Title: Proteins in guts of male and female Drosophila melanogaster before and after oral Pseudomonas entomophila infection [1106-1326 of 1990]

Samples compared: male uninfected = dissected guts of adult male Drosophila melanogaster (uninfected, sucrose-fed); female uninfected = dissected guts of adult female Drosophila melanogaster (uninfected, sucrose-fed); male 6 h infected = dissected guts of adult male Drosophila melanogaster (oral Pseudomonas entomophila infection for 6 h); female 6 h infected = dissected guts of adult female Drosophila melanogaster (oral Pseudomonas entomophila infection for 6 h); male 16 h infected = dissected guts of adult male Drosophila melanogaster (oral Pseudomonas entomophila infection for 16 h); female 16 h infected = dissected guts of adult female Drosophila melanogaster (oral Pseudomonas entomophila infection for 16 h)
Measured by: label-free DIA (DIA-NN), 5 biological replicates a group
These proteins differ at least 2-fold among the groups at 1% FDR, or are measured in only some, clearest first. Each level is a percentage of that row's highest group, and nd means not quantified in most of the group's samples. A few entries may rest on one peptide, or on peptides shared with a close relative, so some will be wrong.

Gene name	Accession	Name	Organism	male uninfected	female uninfected	male 6 h infected	female 6 h infected	male 16 h infected	female 16 h infected
Dmel\CG12868	Q4V4P1	IP04230p	Drosophila melanogaster	40	nd	64	80	68	100
CG10727	Q9VRR3	Uncharacterized protein, isoform A	Drosophila melanogaster	40	45	98	59	100	71
Trpml	Q9VW35	SD02261p	Drosophila melanogaster	94	100	63	52	41	38
mRpS21	Q8I0J3	Mitochondrial ribosomal protein S21, isoform A	Drosophila melanogaster	86	100	66	79	50	56
LKRSDH	Q9VLX0	Lysine ketoglutarate reductase/saccharopine dehydrogenase, isoform A	Drosophila melanogaster	40	33	100	47	95	59
Srlp	Q9VG69	LP03547p	Drosophila melanogaster	63	39	100	88	95	96
GCC88	Q9VGR1	GRIP and coiled-coil domain containing 88 kDa	Drosophila melanogaster	46	100	40	75	25	42
Dmel\CG2924	Q29R09	LD28546p	Drosophila melanogaster	60	100	38	57	nd	44
MBD-like	A0A0B4KGZ0	Methyl-CpG binding domain protein-like, isoform C	Drosophila melanogaster	100	79	59	57	40	38
CrebB	Q9VWW0	Cyclic AMP response element-binding protein B	Drosophila melanogaster	56	100	35	48	35	27
Dmel\CG1888	Q7JWH6	RE61424p	Drosophila melanogaster	67	100	50	59	46	41
Dmel\CG6733	Q9VCQ9	N-acyl-aliphatic-L-amino acid amidohydrolase	Drosophila melanogaster	42	25	100	56	91	75
dMPC2	Q9VHB2	Mitochondrial pyruvate carrier	Drosophila melanogaster	100	94	77	59	51	44
mt:CoII	P00408	Cytochrome c oxidase subunit 2	Drosophila melanogaster	36	31	81	100	46	100
Nup50	Q7K0D8	Nuclear pore complex protein Nup50	Drosophila melanogaster	44	40	92	59	100	99
red	Q961C8	LD22649p	Drosophila melanogaster	47	100	41	54	39	39
Dpit47	A1Z6M6	DNA polymerase interacting tetratricopeptide repeat-containing, protein of 47 kDa	Drosophila melanogaster	60	100	43	55	43	54
Dmel\CG17472	Q9VIL5	GEO08953p1	Drosophila melanogaster	100	nd	25	nd	27	nd
sthA	Q1I7F0	Soluble pyridine nucleotide transhydrogenase	Pseudomonas entomophila	nd	nd	36	100	32	46
hpo	Q8T0S6	Serine/threonine-protein kinase hippo	Drosophila melanogaster	58	39	71	62	100	86
Caf1-180	Q9W3D1	Chromatin assembly factor 1, p180 subunit	Drosophila melanogaster	62	100	35	39	25	32
Dmel\CG42564	Q9VI17	SCP domain-containing protein	Drosophila melanogaster	100	nd	20	nd	15	nd
fa2h	Q8SXY2	Fatty acid 2-hydroxylase	Drosophila melanogaster	59	47	77	94	57	100
Dmel\CG3909	Q9XZ19	Uncharacterized protein	Drosophila melanogaster	53	42	99	66	100	98
SP	P05623	Accessory gland-specific peptide 70A	Drosophila melanogaster	100	nd	22	nd	22	nd
Dmel\CG33966	Q2MGL8	CRAL-TRIO domain-containing protein	Drosophila melanogaster	48	54	87	55	100	74
Dmel\CG8468	Q7K1L4	SD10469p	Drosophila melanogaster	51	100	54	65	44	58
CG4364	Q9VL96	Pescadillo homolog	Drosophila melanogaster	45	100	28	72	62	76
Syx7	Q7K0X9	LD23667p	Drosophila melanogaster	50	37	94	79	100	89
Dmel\CG12848	Q9W114	IP05433p	Drosophila melanogaster	73	100	60	85	43	49
Synj	Q5U0V7	Phosphoinositide 5-phosphatase	Drosophila melanogaster	69	49	93	78	100	85
Syx13	Q9VU45	LD27581p	Drosophila melanogaster	63	100	55	70	45	57
Dlic	Q9VZ20	Dynein light intermediate chain	Drosophila melanogaster	73	40	82	89	85	100
bero	Q9VII1	UPAR/Ly6 domain-containing protein bero	Drosophila melanogaster	100	69	28	17	42	22
S6k	Q94533	Ribosomal protein S6 kinase	Drosophila melanogaster	48	37	83	44	97	100
Bre1	Q9VRP9	E3 ubiquitin-protein ligase Bre1	Drosophila melanogaster	55	100	33	27	36	26
Uba3	Q9V6U8	Nedd8-activating enzyme E1 catalytic subunit	Drosophila melanogaster	nd	nd	78	48	100	90
GstD10	Q9VGA1	Glutathione S transferase D10, isoform A	Drosophila melanogaster	49	59	70	100	65	98
Srp72	Q9VDK7	Signal recognition particle subunit SRP72	Drosophila melanogaster	62	46	92	81	88	100
GH07925p	Q9VVU1	Short/branched chain specific acyl-CoA dehydrogenase, mitochondrial	Drosophila melanogaster	67	49	97	63	100	78
Cat	P17336	Catalase	Drosophila melanogaster	100	93	73	58	70	46
tko	P10735	Small ribosomal subunit protein uS12m	Drosophila melanogaster	81	100	60	78	49	61
rpsC	Q1IFW0	Small ribosomal subunit protein uS3	Pseudomonas entomophila	nd	nd	53	100	45	59
BEST:CK00496	Q9VRP2	Uncharacterized protein, isoform A	Drosophila melanogaster	61	46	72	92	76	100
Idgf5	Q8T0R7	Chitinase-like protein Idgf5	Drosophila melanogaster	38	34	42	64	57	100
Dmel\CG5335	A1ZBB1	Galectin	Drosophila melanogaster	63	100	49	72	41	57
OXA1L	Q9Y171	BcDNA.GH02220	Drosophila melanogaster	59	40	89	86	97	100
Rab18	Q9W4A0	GH11193p	Drosophila melanogaster	70	100	57	85	50	59
GCS2alpha	Q7KMM4	Glucosidase II subunit alpha	Drosophila melanogaster	62	100	44	60	42	48
Dmel\CG11241	A8E6R2	Alanine--glyoxylate aminotransferase 2, mitochondrial	Drosophila melanogaster	36	nd	68	24	100	38
ubl	Q9V998	Ubiquitin-like protein 5	Drosophila melanogaster	89	100	47	75	49	51
Dmel\CG13097	Q9VLK1	U3 small nucleolar ribonucleoprotein protein MPP10	Drosophila melanogaster	62	92	48	91	66	100
Mur29B	Q8IPF8	Mucin related 29B	Drosophila melanogaster	53	100	34	38	38	58
mbm	Q9VPM5	Protein mushroom body miniature	Drosophila melanogaster	47	nd	37	61	73	100
Dmel\CG42354	M9PHV4	Uncharacterized protein, isoform F	Drosophila melanogaster	37	nd	100	83	94	92
Dmel\CG17776	Q9W513	GEO10196p1	Drosophila melanogaster	30	100	66	89	62	93
Dmel\CG42488	E1JIX4	Transmembrane protein 141	Drosophila melanogaster	58	100	34	36	nd	26
FASN1	B7Z001	Fatty acid synthase 1, isoform C	Drosophila melanogaster	86	45	100	65	96	47
JYalpha	A8QI34	Sodium/potassium-transporting ATPase subunit alpha	Drosophila melanogaster	61	25	100	47	86	68
Fmr1	Q9NFU0	Fragile X messenger ribonucleoprotein 1 homolog	Drosophila melanogaster	86	43	93	91	97	100
Arts	M9PFR8	Artemis, isoform B	Drosophila melanogaster	43	75	58	78	70	100
cl	Q9VMQ9	Thioredoxin domain-containing protein 17	Drosophila melanogaster	100	87	53	63	58	44
Dmel\CG10581	Q9VP84	IP06402p	Drosophila melanogaster	41	100	18	69	nd	61
rplL	Q1IFX4	Large ribosomal subunit protein bL12	Pseudomonas entomophila	nd	nd	37	100	33	55
Dmel\CG5149	Q9VM22	MTOR-associated protein MEAK7	Drosophila melanogaster	57	46	93	65	100	84
Alp12	Q9VIW9	Alkaline phosphatase	Drosophila melanogaster	67	100	57	53	49	40
Cpsf5	Q0E8G6	Cleavage and polyadenylation specificity factor subunit 5	Drosophila melanogaster	77	30	91	76	100	86
Tsp42Ef	Q7K010	Tetraspanin	Drosophila melanogaster	100	94	57	50	48	47
AhcyL2/AhcyL1	P50245	Adenosylhomocysteinase-like 2	Drosophila melanogaster	68	48	100	72	100	83
Dmel\CG4849	Q9VAX8	116 kDa U5 small nuclear ribonucleoprotein component	Drosophila melanogaster	65	47	87	63	100	93
CT24026	Q7K127	Alpha-galactosidase	Drosophila melanogaster	88	49	99	57	100	63
fra	A1Z920	FI24025p1	Drosophila melanogaster	78	44	75	31	100	nd
Hrb98DE/Hrb87F	P07909	Heterogeneous nuclear ribonucleoprotein A1	Drosophila melanogaster	73	47	89	66	100	85
SmD1	Q9VU02	Probable small nuclear ribonucleoprotein Sm D1	Drosophila melanogaster	62	100	45	49	44	42
clt	Q9W2F4	Cricklet	Drosophila melanogaster	39	49	89	82	74	100
Dmel\CG1440	X2JEJ0	Bleomycin hydrolase	Drosophila melanogaster	71	48	100	68	82	68
Aldh-III	A0A0C4DHC8	Aldehyde dehydrogenase type III, isoform Q	Drosophila melanogaster	89	100	67	62	60	42
gw	Q8SY33	Protein Gawky	Drosophila melanogaster	nd	nd	64	40	100	68
Vps37B	Q9VN88	LD45836p	Drosophila melanogaster	100	60	34	40	43	43
hslV	Q1I3U0	ATP-dependent protease subunit HslV	Pseudomonas entomophila	nd	nd	41	100	35	41
Dmel\CG14174	Q9VT39	DUF4477 domain-containing protein	Drosophila melanogaster	nd	nd	49	100	27	36
PEK	Q9NIV1	Eukaryotic translation initiation factor 2-alpha kinase	Drosophila melanogaster	66	100	51	69	48	53
Larp7	Q9W362	La-related protein 7	Drosophila melanogaster	38	100	27	38	nd	nd
AspRS	Q7K0E6	Aspartate--tRNA ligase, cytoplasmic	Drosophila melanogaster	79	50	100	81	92	94
PGRP-SC1a/PGRP-SC1b	C0HK98	Peptidoglycan-recognition protein SC1a	Drosophila melanogaster	16	100	nd	nd	nd	nd
Calr	P29413	Calreticulin	Drosophila melanogaster	66	100	49	61	49	55
HspB8	Q8IQW5	RE23625p	Drosophila melanogaster	53	43	82	52	100	98
Rim2	Q9VQ37	Mitochondrial carrier protein Rim2	Drosophila melanogaster	100	83	84	65	52	44
Golgin245	Q9W1R3	Golgin-245	Drosophila melanogaster	55	47	98	74	100	95
Dmel\CG18178	Q9VT38	GH03795p	Drosophila melanogaster	52	100	39	65	55	72
CG8399	Q8MSU3	Putative ferric-chelate reductase 1 homolog	Drosophila melanogaster	78	100	58	50	46	40
BcDNA:LP05863	Q9W377	LP05863p	Drosophila melanogaster	27	100	nd	nd	nd	nd
Ctl1	Q9VZE7	Choline transporter-like 1	Drosophila melanogaster	58	100	32	42	30	39
Ubqn	Q9VWD9	Ubiquilin-like protein	Drosophila melanogaster	69	100	35	48	43	45
Acsx3	Q9VDU1	Acyl-CoA synthetase X3	Drosophila melanogaster	100	55	94	57	72	35
Gs1	P20477	Glutamine synthetase 1, mitochondrial	Drosophila melanogaster	71	48	100	62	98	68
Sod1	P61851	Superoxide dismutase [Cu-Zn]	Drosophila melanogaster	69	100	38	58	42	39
Muc68D	Q9VTN2	GH09355p	Drosophila melanogaster	56	43	57	33	100	43
Gmap	A0A4D6K5M0	Golgi microtubule-associated protein, isoform D	Drosophila melanogaster	41	48	86	77	86	100
Dmel\CG16965	Q9VKD9	MIP16835p1	Drosophila melanogaster	100	80	55	41	37	31
Dmel\CG17475	Q9VEM8	Uncharacterized protein, isoform A	Drosophila melanogaster	73	100	39	58	37	53
mRpS35	Q9VZX6	LD06441p	Drosophila melanogaster	49	48	96	71	100	100
mIF3	A0A384ZD34	Mitochondrial translation initiation factor 3, isoform C	Drosophila melanogaster	53	100	46	53	43	46
Cpr	Q27597	NADPH--cytochrome P450 reductase	Drosophila melanogaster	79	44	100	66	91	74
His1	P02255	Histone H1	Drosophila melanogaster	100	72	57	42	69	44
AdSL	Q9VEP6	Adenylosuccinate lyase	Drosophila melanogaster	51	48	88	76	79	100
Cht8	Q9W2M7	Chitinase 8	Drosophila melanogaster	53	40	40	33	100	38
Sfp33A3	E1JHG2	GEO13384p1	Drosophila melanogaster	100	nd	20	nd	24	nd
Glut1	Q8IRI6	Glucose transporter type 1	Drosophila melanogaster	47	16	100	68	71	54
Cdk9	O17432	Cyclin-dependent kinase 9	Drosophila melanogaster	61	100	33	49	36	34
MESR3	M9PDC4	Misexpression suppressor of ras 3, isoform B	Drosophila melanogaster	100	90	63	61	38	55
Dmel\CG7246	Q9W397	RE67794p	Drosophila melanogaster	44	83	43	79	65	100
Der-1	Q9VQ57	Derlin-1	Drosophila melanogaster	81	100	42	63	49	52
p38b	O61443	Mitogen-activated protein kinase p38b	Drosophila melanogaster	45	42	71	42	100	69
RpL21	Q9V9M7	60S ribosomal protein L21	Drosophila melanogaster	61	100	50	75	44	64
Dmel\CG10375	Q9VCH9	LD07883p	Drosophila melanogaster	73	100	42	47	45	52
Dmel\CG3071	Q9W4Z9	U3 small nucleolar RNA-associated protein 15 homolog	Drosophila melanogaster	45	51	50	74	66	100
eEF1alpha1	P08736	Elongation factor 1-alpha 1	Drosophila melanogaster	36	41	52	58	82	100
Dmel\CG17597	Q9VJ43	Sterol carrier protein 2	Drosophila melanogaster	50	47	80	52	95	100
Syx1A	Q24547	Syntaxin-1A	Drosophila melanogaster	72	100	54	73	46	53
SP103	Q9VPN8	Peptidase S1 domain-containing protein	Drosophila melanogaster	35	100	nd	nd	nd	nd
rogdi	Q9VVE2	Protein rogdi	Drosophila melanogaster	62	38	100	51	98	81
alpha-Est8	Q9VIB3	Carboxylic ester hydrolase	Drosophila melanogaster	100	71	71	32	nd	nd
PDCD-5	Q9VUZ8	GEO07442p1	Drosophila melanogaster	87	100	35	69	88	50
Dmel\CG31974	M9PDQ9	Uncharacterized protein, isoform D	Drosophila melanogaster	60	47	100	95	98	100
dnd	Q9VD64	ADP-ribosylation factor-like protein 3	Drosophila melanogaster	81	40	100	72	87	63
CG6108	M9PDE7	Uncharacterized protein, isoform O	Drosophila melanogaster	nd	nd	61	24	100	68
Dmel\CG31937	Q9VQ39	IP05441p	Drosophila melanogaster	57	100	55	73	44	60
Uro	P16163	Uricase	Drosophila melanogaster	25	37	52	55	51	100
Nlp	Q27415	Nucleoplasmin-like protein	Drosophila melanogaster	39	19	58	47	58	100
Dmel\CG8545	A1Z909	LD11307p	Drosophila melanogaster	46	85	49	67	67	100
Dmel\CG6769	Q9VX08	LD10434p	Drosophila melanogaster	50	69	42	67	72	100
Dmel\CG15279	Q9VJR4	Transporter	Drosophila melanogaster	88	100	58	62	48	37
RpS6	P29327	Small ribosomal subunit protein eS6	Drosophila melanogaster	69	100	50	76	54	68
CG6448	M9PDE6	Uncharacterized protein, isoform K	Drosophila melanogaster	77	46	79	61	100	70
GstE11	Q7JVZ8	Glutathione S transferase E11, isoform A	Drosophila melanogaster	68	33	67	64	87	100
Dmel\CG6567	Q9VGV9	Palmitoyl-protein hydrolase	Drosophila melanogaster	48	53	72	75	93	100
bcn92	O46098	LYR motif-containing protein 4 homolog	Drosophila melanogaster	73	100	56	59	50	51
Pis	Q8SX37	CDP-diacylglycerol--inositol 3-phosphatidyltransferase	Drosophila melanogaster	71	100	59	74	29	61
Dmel\CG10562	Q961Q8	GH10454p	Drosophila melanogaster	62	48	97	57	100	71
Atg7	Q7JY94	Ubiquitin-like modifier-activating enzyme ATG7	Drosophila melanogaster	40	33	74	60	100	81
T3dh	Q9W265	Probable hydroxyacid-oxoacid transhydrogenase, mitochondrial	Drosophila melanogaster	45	52	90	65	100	84
gfzf	Q6NP69	GST-containing FLYWCH zinc-finger protein	Drosophila melanogaster	81	44	92	68	100	83
Chchd3	Q9VA18	Coiled-coil-helix-coiled-coil-helix domain containing 3	Drosophila melanogaster	43	48	85	56	100	85
Dmel\CG8441	Q7K1V1	LD38910p	Drosophila melanogaster	79	100	54	57	49	44
Obp99c	Q9VAI9	GEO07291p1	Drosophila melanogaster	76	100	44	68	41	58
Ptpa	Q9VQQ0	Serine/threonine-protein phosphatase 2A activator	Drosophila melanogaster	62	44	84	67	100	79
Adck5	Q9VTG5	AarF domain containing kinase 5, isoform A	Drosophila melanogaster	71	43	98	79	100	87
Mlc-c	P54357	Myosin-2 essential light chain	Drosophila melanogaster	74	100	38	55	36	42
Dmel\CG31086	Q9VBG7	Uncharacterized protein, isoform A	Drosophila melanogaster	44	65	37	100	37	80
Reps	Q8MQS4	GH06923p	Drosophila melanogaster	40	nd	83	69	100	78
LSm1	Q9W2K2	U6 snRNA-associated Sm-like protein LSm1	Drosophila melanogaster	83	100	45	59	43	39
Tm1	P49455	Tropomyosin-1, isoforms 33/34	Drosophila melanogaster	71	38	87	74	100	91
DCTN5-p25	Q9VJQ6	Dynactin 5, p25 subunit	Drosophila melanogaster	70	100	57	75	47	59
Dmel\CG5828	Q9VMU2	4'-phosphopantetheine phosphatase	Drosophila melanogaster	60	40	83	61	100	67
ND-ASHI	Q9W3X7	NADH dehydrogenase [ubiquinone] 1 beta subcomplex subunit 8, mitochondrial	Drosophila melanogaster	81	35	77	71	100	87
Pfk	P52034	ATP-dependent 6-phosphofructokinase	Drosophila melanogaster	73	49	100	65	85	64
Dmel\CG8607	Q9VS44	Uncharacterized protein	Drosophila melanogaster	59	49	90	73	100	91
CAH7	Q9VH26	Carbonic anhydrase	Drosophila melanogaster	87	100	44	nd	26	nd
Dmel\CG12567	Q7PLS1	LD01937p	Drosophila melanogaster	64	46	100	84	96	94
Lsp2	Q24388	Larval serum protein 2	Drosophila melanogaster	48	27	31	100	16	26
Dmel\CG17192	Q9VB92	IP10831p	Drosophila melanogaster	37	100	nd	75	nd	nd
SLIRP2	Q9VHP3	GEO11133p1	Drosophila melanogaster	81	91	71	100	44	74
Dmel\CG9391	Q7KTW5	Inositol-1-monophosphatase	Drosophila melanogaster	79	50	90	63	100	56
Dmel\CG13014	Q9VXF0	RE09848p	Drosophila melanogaster	73	100	42	57	33	50
slmb	A0A0B4KHK1	Supernumerary limbs, isoform B	Drosophila melanogaster	100	100	70	86	34	59
Mpv17	Q9V492	Mitochondrial inner membrane protein Mpv17	Drosophila melanogaster	67	100	40	69	38	50
BcDNA:RE07994	Q9V9U9	Nucleolar protein 16	Drosophila melanogaster	61	88	39	88	67	100
Eglp4	A0A0B4KFZ1	Entomoglyceroporin 4, isoform F	Drosophila melanogaster	76	100	51	53	32	39
Kr-h2	Q9V447	Krueppel homolog 2	Drosophila melanogaster	63	100	54	83	46	66
Bap55	Q7K012	Brahma associated protein 55kD	Drosophila melanogaster	41	nd	77	51	100	89
lectin-46Ca	A1Z7Z6	Lectin-46Ca	Drosophila melanogaster	100	nd	17	nd	25	nd
mRpS30	Q9VXP3	GH05406p	Drosophila melanogaster	43	66	85	58	90	100
anon-WO0118547.410	Q9VC28	60S ribosome subunit biogenesis protein NIP7 homolog	Drosophila melanogaster	46	100	35	64	46	75
Nnp-1	Q9VJZ7	Ribosomal RNA processing protein 1 homolog	Drosophila melanogaster	57	100	50	71	50	73
UQCR-11	A8Y535	Cytochrome b-c1 complex subunit 6	Drosophila melanogaster	51	100	34	46	nd	34
CG7489	Q7KUM2	TIL domain-containing protein	Drosophila melanogaster	77	100	47	62	35	45
Mrgn1	Q9VY98	RING-type E3 ubiquitin transferase	Drosophila melanogaster	63	100	51	57	51	48
VhaM9.7-b	Q9VP18	V-type proton ATPase subunit	Drosophila melanogaster	77	100	36	67	38	40
Dmel\CG12134	Q7JZ37	WD repeat-containing protein 89	Drosophila melanogaster	63	62	58	34	100	75
Tdc1	A1Z6N2	FI02861p	Drosophila melanogaster	63	100	54	83	45	65
RpL37A	Q9VMU4	Large ribosomal subunit protein eL43	Drosophila melanogaster	68	100	50	78	45	69
Ttd14	Q7K556	TRPL translocation defect protein 14	Drosophila melanogaster	36	100	48	69	48	61
PSEEN5043	Q1I3W0	UPF0312 protein PSEEN5043	Pseudomonas entomophila	nd	nd	38	100	36	54
atpG	Q1I2I6	ATP synthase gamma chain	Pseudomonas entomophila	nd	nd	42	100	27	38
Swip-1	Q9VJ26	EF-hand domain-containing protein D2 homolog	Drosophila melanogaster	85	47	76	63	100	59
Dmel\CG15908	Q4QPU3	Synaptic plasticity regulator PANTS	Drosophila melanogaster	62	100	51	77	45	59
Zip99C	Q9VAF0	Zinc transporter ZIP13 homolog	Drosophila melanogaster	80	83	63	100	41	54
Start1	Q9W145	Steroidogenic acute regulatory protein-like	Drosophila melanogaster	76	100	27	48	nd	27
Pcif1	Q9VPB7	FI17508p1	Drosophila melanogaster	83	100	43	36	49	35
bnb	P29746	Protein bangles and beads	Drosophila melanogaster	67	25	71	25	100	67
pea/Dhx15	A1Z9L3	ATP-dependent RNA helicase DHX8	Drosophila melanogaster	60	34	89	75	96	100
Noc2	Q9VIF0	Nucleolar complex protein 2	Drosophila melanogaster	60	100	37	71	45	85
GstE13	Q7JVI6	Glutathione S transferase E13, isoform A	Drosophila melanogaster	47	59	82	95	84	100
Dmel\CG9581	Q9W5W7	GH19483p	Drosophila melanogaster	nd	nd	74	43	95	100
Dmel\CG8299	A1ZA64	Peptidase S1 domain-containing protein	Drosophila melanogaster	32	100	nd	nd	nd	nd
PIG-Wb	Q9W096	Phosphatidylinositol-glycan biosynthesis class W protein	Drosophila melanogaster	75	100	56	72	40	54
GstD1	P20432	Glutathione S-transferase D1	Drosophila melanogaster	73	49	94	57	100	66
Dmel\CG4115	Q9VGA3	LD12305p	Drosophila melanogaster	64	100	36	71	46	48
ADD1	A1Z8R2	ADD domain-containing protein 1, isoform A	Drosophila melanogaster	52	100	32	62	55	54
Dmel\CG31373	Q8INL3	Peptide deformylase	Drosophila melanogaster	36	30	100	70	80	79
CG9338	Q9VIH9	UPAR/Ly6 domain-containing protein CG9338	Drosophila melanogaster	89	100	51	57	52	41
Surf6	Q9VDS6	Surfeit locus protein 6 homolog	Drosophila melanogaster	63	100	49	75	57	81
D19B	Q9VRV4	D19B	Drosophila melanogaster	55	100	39	27	nd	32
MICU1	A2VEI2	Calcium uptake protein 1 homolog, mitochondrial	Drosophila melanogaster	nd	100	21	nd	nd	nd
tau	Q9VB15	Microtubule-associated protein	Drosophila melanogaster	100	84	85	66	74	45
nes	Q9VVX5	Lysophospholipid acyltransferase 5	Drosophila melanogaster	62	100	53	79	37	59
Dmel\CG2972	Q9W2Y4	RNA-binding protein NOB1	Drosophila melanogaster	67	80	42	84	68	100
alpha-Est9	Q9VIB1	Carboxylic ester hydrolase	Drosophila melanogaster	45	52	42	61	60	100
Ccz1	Q9VZL5	Vacuolar fusion protein CCZ1 homolog	Drosophila melanogaster	100	32	91	71	94	75
CG2614	Q9VIK9	eEF1A lysine and N-terminal methyltransferase homolog	Drosophila melanogaster	50	41	69	68	86	100
Secp43	Q8SXG7	tRNA selenocysteine-associated protein 1	Drosophila melanogaster	100	49	63	40	61	45
Dmel\CG13991	Q9VMG8	Uncharacterized protein	Drosophila melanogaster	53	100	31	41	27	28
Rdh1	A1Z729	NADP-retinol dehydrogenase	Drosophila melanogaster	56	48	77	67	87	100
neat	Q7K4I4	LD38576p	Drosophila melanogaster	100	93	68	71	36	38
Zpr1	Q9W379	Zinc finger protein ZPR1	Drosophila melanogaster	52	48	68	79	81	100
cathD	Q7K485	Cathepsin D	Drosophila melanogaster	84	50	100	74	76	69
Dmel\CG17271	Q9VDI5	Uncharacterized protein, isoform A	Drosophila melanogaster	61	39	82	59	100	76
Pfdn4	Q9VRL3	Probable prefoldin subunit 4	Drosophila melanogaster	97	67	22	78	nd	100
Dmel\CG8353	Q9VLR2	Cytidine deaminase	Drosophila melanogaster	57	92	38	100	43	61
Dmel\CG14411	Q9VY15	FI17948p1	Drosophila melanogaster	67	45	87	62	100	90